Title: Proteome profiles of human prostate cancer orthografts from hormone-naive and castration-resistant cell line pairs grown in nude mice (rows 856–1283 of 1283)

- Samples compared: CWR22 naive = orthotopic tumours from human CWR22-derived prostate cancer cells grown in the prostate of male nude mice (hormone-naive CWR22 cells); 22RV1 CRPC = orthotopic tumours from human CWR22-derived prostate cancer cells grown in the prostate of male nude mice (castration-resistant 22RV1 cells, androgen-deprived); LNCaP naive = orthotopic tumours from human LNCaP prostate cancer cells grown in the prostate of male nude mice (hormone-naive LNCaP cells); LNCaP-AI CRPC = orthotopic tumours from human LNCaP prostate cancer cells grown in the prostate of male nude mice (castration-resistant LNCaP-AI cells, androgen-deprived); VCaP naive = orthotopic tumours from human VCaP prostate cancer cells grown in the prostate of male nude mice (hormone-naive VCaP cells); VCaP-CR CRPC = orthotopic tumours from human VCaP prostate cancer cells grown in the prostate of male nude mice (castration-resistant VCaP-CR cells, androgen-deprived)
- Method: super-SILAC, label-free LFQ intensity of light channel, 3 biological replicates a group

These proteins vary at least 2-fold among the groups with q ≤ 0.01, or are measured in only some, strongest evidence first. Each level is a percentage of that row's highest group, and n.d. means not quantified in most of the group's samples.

Gene	CWR22 naive	22RV1 CRPC	LNCaP naive	LNCaP-AI CRPC	VCaP naive	VCaP-CR CRPC
RPN1	70	89	73	100	55	36
PPM1B	30	22	39	33	40	100
REPS1	97	76	51	24	87	100
PRR12	n.d.	39	24	32	45	100
USP39	28	n.d.	26	n.d.	82	100
PDIA6	47	61	34	100	59	39
GOLGA2	89	84	75	39	100	80
TPD52	n.d.	n.d.	n.d.	18	29	100
FOCAD	n.d.	25	27	37	100	82
DDAH2	54	65	22	64	84	100
STK39	56	n.d.	100	53	31	26
IRGQ	62	41	45	33	86	100
GSR	100	70	68	63	37	39
PPP1R21	31	37	61	74	69	100
PGM1	32	44	95	100	68	51
VPS51	66	59	64	33	85	100
RMDN1	60	83	86	100	34	67
UNC45A	38	54	100	62	90	69
SLC27A2	40	54	100	44	66	32
KIFBP	39	56	72	100	47	27
FYCO1	33	40	100	74	78	89
CHCHD3	100	90	30	53	79	93
UBE3C	100	99	94	78	37	72
LRSAM1	48	27	100	78	60	59
PPP2R1B	27	46	51	100	22	26
MCM3	55	41	46	43	100	40
RIF1	37	37	32	50	100	74
PIK3R1	25	25	n.d.	100	n.d.	n.d.
CLSTN1	52	100	31	70	73	28
LDLR	100	n.d.	n.d.	55	75	28
PRRC2C	49	53	67	36	83	100
GALK1	83	100	76	33	50	40
AK3	49	32	58	66	89	100
PIP4K2C	69	100	69	56	30	33
HMGCS1	51	45	24	29	100	41
NT5DC1	77	100	98	97	82	40
LSR	48	73	69	100	58	28
TSFM	100	77	44	48	38	41
GOLGA1	23	28	100	71	34	66
WDHD1	77	26	81	100	69	49
PDCD4	80	34	76	53	93	100
WDR11	28	41	27	30	66	100
EDC4	100	99	51	40	34	50
PACSIN1	100	71	50	26	45	33
FTL	25	27	49	100	40	55
ASCC3	23	23	34	100	51	50
LRRC47	41	57	47	61	87	100
MTARC1	45	100	77	79	45	37
FN3KRP	40	46	44	45	100	84
ST14	n.d.	39	34	33	53	100
TMEM238	n.d.	n.d.	27	100	25	n.d.
PLPP6	52	25	100	32	25	40
SCAF11	57	83	34	43	99	100
STAP2	25	39	n.d.	100	n.d.	n.d.
CC2D1A	59	55	59	100	41	31
DPP3	28	35	57	45	70	100
SRA1	31	27	100	36	37	34
MCM6	53	41	30	42	100	38
IFT27	62	n.d.	100	52	34	25
LGALS8	34	23	29	n.d.	30	100
PPOX	51	100	74	90	28	39
PARP1	100	94	48	43	69	76
TOR2A	100	69	n.d.	26	69	37
IRS2	n.d.	100	n.d.	n.d.	n.d.	27
CS	100	97	59	83	44	52
NARS1	55	100	51	42	38	43
TIMM17B	n.d.	n.d.	100	47	n.d.	20
NDRG3	40	40	33	100	39	79
PTER	47	48	35	100	26	33
KIAA1217	n.d.	n.d.	29	37	40	100
FLOT1	54	57	36	100	40	41
HADHB	100	73	41	89	72	81
CLPTM1L	n.d.	99	100	n.d.	n.d.	26
PTRH2	42	47	100	92	35	31
TBC1D9B	26	40	36	n.d.	91	100
HNRNPAB	67	100	30	53	85	56
NIPSNAP1	89	100	41	85	38	45
SYAP1	32	44	100	88	64	63
SNAP29	n.d.	34	100	65	n.d.	24
OPLAH	61	100	40	42	91	70
NUBP1	86	71	100	39	32	26
OTUB1	n.d.	n.d.	27	n.d.	100	97
CMC2	100	n.d.	n.d.	26	n.d.	n.d.
ALDH16A1	95	95	67	30	100	80
TARS2	83	100	43	53	34	46
CUL5	76	99	34	43	93	100
CIAPIN1	80	95	100	64	29	42
DUSP23	69	100	n.d.	19	n.d.	n.d.
SEC24C	57	33	100	77	50	56
PODXL2	26	38	100	87	n.d.	n.d.
NPEPPS	42	37	58	52	86	100
TRNT1	68	74	55	31	59	100
DIP2B	72	50	36	35	100	99
ETHE1	27	29	77	100	47	39
CLDN3	35	84	39	100	43	n.d.
SLC39A14	73	51	57	100	34	34
AFTPH	60	31	35	31	94	100
RHOT2	100	90	38	39	39	43
VPS4B	52	71	100	33	50	74
INTS3	34	82	70	35	100	89
SMIM1	n.d.	31	100	n.d.	n.d.	n.d.
GLA	37	49	100	81	34	43
NARS2	32	47	44	48	86	100
MRI1	100	83	39	62	35	41
DKFZp686H16220	100	80	n.d.	n.d.	35	32
TATDN1	31	42	31	100	55	89
SLC16A1	28	n.d.	100	63	29	26
POLR2M	n.d.	n.d.	31	n.d.	n.d.	100
PUM3	92	100	34	53	65	64
ACAT2	89	72	40	48	100	69
ALG2	92	100	61	83	54	34
MLYCD	n.d.	30	100	71	35	47
ACAD10	75	81	n.d.	100	36	29
SLC25A12	26	43	64	100	56	62
CDK4	72	55	88	35	38	100
BPNT2	33	69	n.d.	100	92	47
MON1B	49	100	85	n.d.	49	28
PVR	100	49	54	34	98	83
RECQL	100	70	66	42	82	38
PPP6R3	49	35	57	61	100	70
B4DVJ0	43	37	56	66	100	93
ATP13A3	100	78	n.d.	27	n.d.	n.d.
UNG	91	100	38	31	39	48
COLGALT1	70	83	92	100	83	31
FAF2	41	55	57	100	90	62
DFFA	40	28	67	57	52	100
SNRNP200	43	50	31	32	89	100
PPP5C	38	30	35	34	100	78
PRMT9	51	n.d.	40	27	100	98
ADD1	32	66	40	75	46	100
GNA11	100	85	n.d.	n.d.	45	50
OTUD6B	41	55	46	33	62	100
AP3D1	100	69	34	58	31	34
PEX12	32	45	n.d.	52	100	55
CISD1	100	48	55	60	30	40
DNAAF5	53	47	46	35	100	76
PUS1	71	100	37	34	74	100
ZYX	34	67	100	53	36	46
DCPS	52	38	75	75	100	70
PAPSS1	100	88	n.d.	31	50	44
CD59	100	44	32	56	39	37
GCC2	53	36	100	68	91	74
FBP1	n.d.	n.d.	n.d.	n.d.	100	51
DSP	56	100	53	78	52	41
TBC1D5	39	41	38	46	74	100
FAM136A	48	39	31	74	72	100
AGRN	36	100	60	74	40	33
NIT2	34	40	33	40	65	100
CLCC1	71	39	41	100	37	31
PMS2	53	68	79	100	33	39
MRPS22	54	53	64	100	43	38
MAN1B1	38	53	80	100	78	51
MECP2	33	41	57	69	56	100
LEMD3	100	76	34	35	67	59
HDHD5	100	94	57	43	93	79
PTPN6	72	75	91	38	89	100
DGUOK	n.d.	30	n.d.	n.d.	100	81
COMMD1	47	29	63	100	n.d.	36
TMEM214	62	72	71	100	39	37
ADK	45	43	82	100	42	49
ZC2HC1A	33	41	49	43	100	82
ATP2C1	84	52	100	37	38	61
MYADM	100	n.d.	n.d.	35	38	29
RALBP1	39	41	61	29	76	100
TIMMDC1	72	58	100	80	33	48
GGPS1	73	35	57	36	100	81
RACGAP1	53	58	45	34	100	47
VDAC2	87	80	79	100	32	35
TDP2	n.d.	31	n.d.	n.d.	100	79
GFPT1	100	73	44	36	35	35
CNPY2	39	100	32	58	65	77
PTK2B	n.d.	34	93	81	68	100
MTIF3	49	35	34	100	40	30
RCN1	31	82	100	77	73	63
AARSD1	32	34	100	33	55	68
NDUFS2	100	83	63	92	62	42
EIF2A	49	61	88	100	48	42
FTO	62	36	34	100	35	31
NGDN	67	64	39	41	99	100
ATAD2	100	38	51	53	56	34
EPRS1	86	100	98	85	49	52
SMCHD1	69	100	54	40	65	59
TRUB1	51	35	100	64	57	55
UTP14A	43	40	41	63	71	100
NDUFA9	100	81	55	86	48	45
TRAFD1	100	77	n.d.	58	n.d.	30
DMAC2L	40	34	74	100	66	71
HARS2	89	86	87	100	63	41
FAM114A2	59	35	100	51	66	73
RELA	61	48	33	40	100	77
CASC3	31	32	74	42	100	80
IDH1	100	55	37	47	84	91
AATF	85	74	43	42	80	100
LPCAT1	41	100	95	35	68	66
POGLUT3	62	100	n.d.	n.d.	32	n.d.
CRYZ	100	71	62	84	42	52
MCM5	59	38	43	49	100	43
PRCP	40	34	40	46	100	96
GART	70	68	54	47	100	92
DNAJC13	83	100	64	83	61	39
NELFCD	100	88	31	49	77	56
BRD7	75	100	36	49	52	50
PLCB4	43	n.d.	100	34	80	67
CYB5R3	100	86	68	94	88	43
GANAB	40	100	64	84	97	62
LGALS4	100	36	n.d.	n.d.	n.d.	n.d.
LYRM7	50	58	100	48	33	34
NDUFV3	74	100	76	87	39	44
SUCLG1	37	n.d.	63	n.d.	68	100
FANCD2	n.d.	n.d.	n.d.	n.d.	100	32
VTA1	40	87	66	100	55	37
APPL1	71	73	32	63	72	100
IARS1	100	81	60	86	48	50
SCLY	34	38	86	62	44	100
DIAPH2	82	93	39	100	78	92
CLTC	46	66	100	33	79	56
MED4	40	34	55	42	61	100
UROD	51	57	46	100	32	40
TCAF2	n.d.	n.d.	n.d.	n.d.	100	40
CLIC1	76	100	55	40	47	71
EPCAM	35	76	47	100	68	56
NUCB1	68	66	66	44	96	100
PPP1R10	55	35	100	61	81	60
ZPR1	75	39	100	63	58	67
CGGBP1	n.d.	41	39	n.d.	100	99
SETD7	100	83	74	53	41	33
VARS1	100	90	82	87	68	41
SARS2	91	100	33	73	34	36
RUFY1	59	62	39	35	100	95
MRM3	40	43	58	35	100	87
DERPC	n.d.	40	46	39	100	72
LDHA	48	38	56	43	100	66
MRPS27	90	94	80	100	51	46
APRT	89	100	91	95	51	41
PFKL	61	100	38	58	81	64
ZNF460	68	61	62	36	85	100
IGBP1	38	33	100	49	35	36
G3BP1	36	80	72	100	67	60
EPB41	54	46	36	63	91	100
UBA6	80	67	55	47	100	80
ME2	89	100	59	48	51	55
LMNB2	68	100	40	61	57	72
AGPS	88	99	97	100	39	54
MTNAP1	n.d.	n.d.	100	26	n.d.	60
GBF1	67	40	100	68	66	69
MRPL45	96	90	82	100	42	57
PDIA5	50	41	70	55	100	83
FUCA2	42	66	100	99	58	47
CYCS	60	57	47	100	34	38
IQGAP1	66	79	59	48	100	96
CGN	35	67	59	46	100	94
TFB2M	90	87	98	100	43	45
NAPRT	44	100	98	95	89	98
BAG1	88	62	38	40	98	100
ADSL	52	43	100	76	85	95
TBCE	42	73	48	47	100	82
XPOT	86	79	48	100	45	43
NOC3L	93	81	39	43	71	100
CD276	43	46	96	59	100	96
DIAPH1	100	90	64	91	65	48
COA3	100	52	51	57	41	50
CCDC51	62	38	100	52	37	41
COPS6	82	n.d.	100	n.d.	n.d.	26
BCCIP	100	80	91	63	64	41
H1-5	100	56	73	79	n.d.	n.d.
RNMT	82	100	40	71	57	55
NHP2	37	65	46	45	80	100
CBR4	38	100	38	50	50	69
BAZ1B	87	100	48	43	68	77
MYH9	47	48	100	38	67	46
SERPINB6	60	45	85	83	100	100
TRMT2A	n.d.	n.d.	n.d.	40	72	100
VRK1	74	87	49	100	55	41
GPX4	100	75	37	46	58	37
TBCD	86	100	60	49	84	75
PSMB4	n.d.	50	80	100	33	54
SLC33A1	35	72	51	100	n.d.	n.d.
SMC4	82	100	85	90	74	43
SRPK1	69	75	37	40	100	58
TOP1	89	81	42	68	100	95
MTX2	80	77	64	100	40	51
MED24	47	38	45	n.d.	100	96
CEBPZ	94	84	41	63	84	100
AP3M1	100	53	n.d.	32	n.d.	26
NDUFAF2	59	42	44	100	38	49
LMAN2	94	100	79	85	70	44
TMEM109	69	70	100	83	86	40
CDK5RAP3	45	100	65	76	70	43
RNF214	39	51	76	52	89	100
MDK	67	100	n.d.	n.d.	34	n.d.
PAK4	46	45	44	100	42	51
HSD17B6	n.d.	n.d.	n.d.	n.d.	32	100
STOML2	98	100	40	98	56	38
HNRNPH2	99	95	100	96	47	42
GBE1	88	64	49	44	100	66
ARHGEF12	93	39	52	72	63	100
SETD3	100	38	81	70	42	50
RALGAPA2	42	n.d.	49	n.d.	100	77
TMEM97	n.d.	45	n.d.	n.d.	100	42
NCAPG	57	70	83	100	80	39
COQ7	89	100	38	43	79	55
TRIM4	49	n.d.	100	41	55	42
AASDHPPT	55	46	49	45	93	100
DSG2	43	85	100	47	71	66
SNRPA	68	64	42	39	97	100
UFL1	43	100	71	72	78	55
FASTKD2	100	87	86	50	43	48
NDUFB6	100	100	79	89	45	40
LMNB1	81	71	45	58	100	81
EPM2AIP1	52	89	74	100	45	79
DLST	100	75	63	85	47	45
SAFB	50	50	60	40	83	100
RTCA	65	57	94	100	45	59
TSPAN8	100	27	n.d.	n.d.	n.d.	n.d.
SEC16A	49	42	74	58	100	79
POLB	78	100	60	45	80	100
SLIRP	59	48	99	96	95	100
NCAPD3	42	100	n.d.	32	n.d.	n.d.
NSDHL	58	91	62	100	73	41
B4DGR9	100	48	58	44	96	91
ZNF622	59	73	100	85	50	45
SCAF8	n.d.	35	n.d.	n.d.	45	100
SARS1	87	100	46	92	43	40
COPE	54	71	64	100	41	44
SHMT1	93	100	77	43	87	53
RRP8	80	41	55	91	66	100
FUBP3	100	82	43	61	73	91
HPF1	45	52	42	48	100	77
ABCD1	n.d.	49	n.d.	100	n.d.	n.d.
ELAVL1	48	n.d.	38	17	100	62
SHTN1	80	95	100	95	45	61
GPKOW	100	91	60	81	42	60
TOMM70	63	100	70	73	44	50
ZNF638	n.d.	50	n.d.	43	100	95
PEBP1	62	86	54	50	83	100
NUP88	43	70	84	83	85	100
PCNA	84	100	65	72	86	43
CORO7	73	60	80	100	50	47
PDIA3	58	95	81	100	95	44
NVL	100	98	96	43	95	65
ACTN4	81	100	47	89	74	81
MAPK1	68	100	n.d.	42	n.d.	n.d.
RFC3	100	89	79	80	62	49
XRCC5	100	91	77	49	77	96
CYP51A1	91	94	67	79	100	47
MCM7	56	51	44	55	100	55
RO60	100	99	75	45	72	76
HSPE1	86	46	100	49	66	50
APOOL	81	100	45	99	83	94
GCS1	77	75	36	100	n.d.	n.d.
PPM1G	62	80	60	100	45	57
PGD	88	100	45	70	50	47
AGL	100	84	52	50	53	96
CBR3	100	42	n.d.	42	97	n.d.
AKAP1	48	47	100	77	55	59
GUF1	n.d.	n.d.	n.d.	n.d.	45	100
HS1BP3	90	78	100	100	49	64
MTDH	49	70	51	81	67	100
SCGN	n.d.	n.d.	n.d.	38	100	n.d.
RBM28	100	76	53	48	92	88
ZZEF1	n.d.	n.d.	47	n.d.	87	100
RAB3GAP2	54	72	100	50	94	74
ARPC1B	100	90	81	53	48	n.d.
TMT1B	46	100	n.d.	n.d.	n.d.	n.d.
AKR1C3	100	59	n.d.	n.d.	n.d.	35
MRPS30	100	87	76	89	49	60
FKBP4	49	100	68	83	99	99
SAMHD1	54	50	59	72	100	64
TERF2	46	40	100	69	n.d.	n.d.
USP10	47	100	58	49	n.d.	n.d.
BCS1L	100	44	n.d.	66	n.d.	n.d.
B3KWJ0	n.d.	n.d.	n.d.	n.d.	62	100
FSCN1	100	39	n.d.	n.d.	n.d.	n.d.
SPOCK1	100	n.d.	n.d.	n.d.	n.d.	51
CRYBG1	n.d.	n.d.	n.d.	n.d.	66	100
DOCK1	55	57	n.d.	n.d.	44	100
SPG11	100	35	n.d.	44	n.d.	n.d.
ST13/ST13P5	n.d.	n.d.	81	n.d.	100	39
CD81	n.d.	n.d.	100	n.d.	86	63
COQ8A	74	100	n.d.	52	n.d.	n.d.
MAN2A1	100	89	n.d.	52	n.d.	n.d.
RPS21	n.d.	n.d.	100	n.d.	68	52
STT3B	n.d.	100	38	40	61	77
MBNL1	46	n.d.	n.d.	100	n.d.	n.d.
MFN2	100	46	60	68	n.d.	67
MYO1B	76	60	n.d.	n.d.	83	100
RAD23B	n.d.	n.d.	79	n.d.	65	100
STARD10	n.d.	n.d.	n.d.	n.d.	51	100
STEAP4	64	n.d.	n.d.	n.d.	100	n.d.
PRXL2A	67	94	n.d.	n.d.	56	100
HMOX1	n.d.	n.d.	72	100	n.d.	n.d.
MRPS12	80	91	n.d.	100	59	n.d.
CAPZA1	n.d.	94	59	n.d.	98	100
POM121C/POM121	n.d.	n.d.	61	89	100	75
ATP2A3	n.d.	n.d.	n.d.	n.d.	84	100
BCAP31	n.d.	n.d.	81	n.d.	100	67
MORC3	n.d.	69	n.d.	59	69	100
DDX17	100	75	n.d.	n.d.	n.d.	n.d.
MRPL17	100	69	n.d.	92	n.d.	n.d.
ATP1A1	n.d.	n.d.	62	75	100	79
DDX6	78	79	n.d.	100	n.d.	72
CTAG1A	72	100	n.d.	n.d.	n.d.	n.d.
ALDH1A3	n.d.	n.d.	100	n.d.	79	100
CD151	100	77	n.d.	n.d.	n.d.	n.d.
MKKS	n.d.	n.d.	n.d.	n.d.	100	72
YWHAB	n.d.	n.d.	100	n.d.	n.d.	80
Q6TXQ4	93	100	n.d.	n.d.	82	83
B4GALT1	n.d.	86	n.d.	n.d.	90	100
BANF1	81	100	n.d.	91	n.d.	n.d.
CAMSAP1	n.d.	n.d.	n.d.	n.d.	100	91
RBMY1D/RBMY1A1/RBMY1B/…	89	100	n.d.	n.d.	n.d.	n.d.
NOLC1	100	n.d.	n.d.	89	n.d.	n.d.
SEC11C	93	100	n.d.	n.d.	n.d.	n.d.
GNAI2	100	98	n.d.	n.d.	n.d.	n.d.
RPS4Y1	100	n.d.	n.d.	n.d.	n.d.	n.d.
ZNF888/ZNF701	n.d.	n.d.	100	n.d.	n.d.	n.d.
SPOCK2	100	n.d.	n.d.	n.d.	n.d.	n.d.
CFC1/CFC1B	100	n.d.	n.d.	n.d.	n.d.	n.d.
SYP	100	n.d.	n.d.	n.d.	n.d.	n.d.
AKR7A3	100	n.d.	n.d.	n.d.	n.d.	n.d.
PIGR	n.d.	100	n.d.	n.d.	n.d.	n.d.
CD44	100	n.d.	n.d.	n.d.	n.d.	n.d.
FABP7	n.d.	100	n.d.	n.d.	n.d.	n.d.
GSTM4	100	n.d.	n.d.	n.d.	n.d.	n.d.
F3	100	n.d.	n.d.	n.d.	n.d.	n.d.
DGKA	100	n.d.	n.d.	n.d.	n.d.	n.d.
ALG6	100	n.d.	n.d.	n.d.	n.d.	n.d.
HSPA2	100	n.d.	n.d.	n.d.	n.d.	n.d.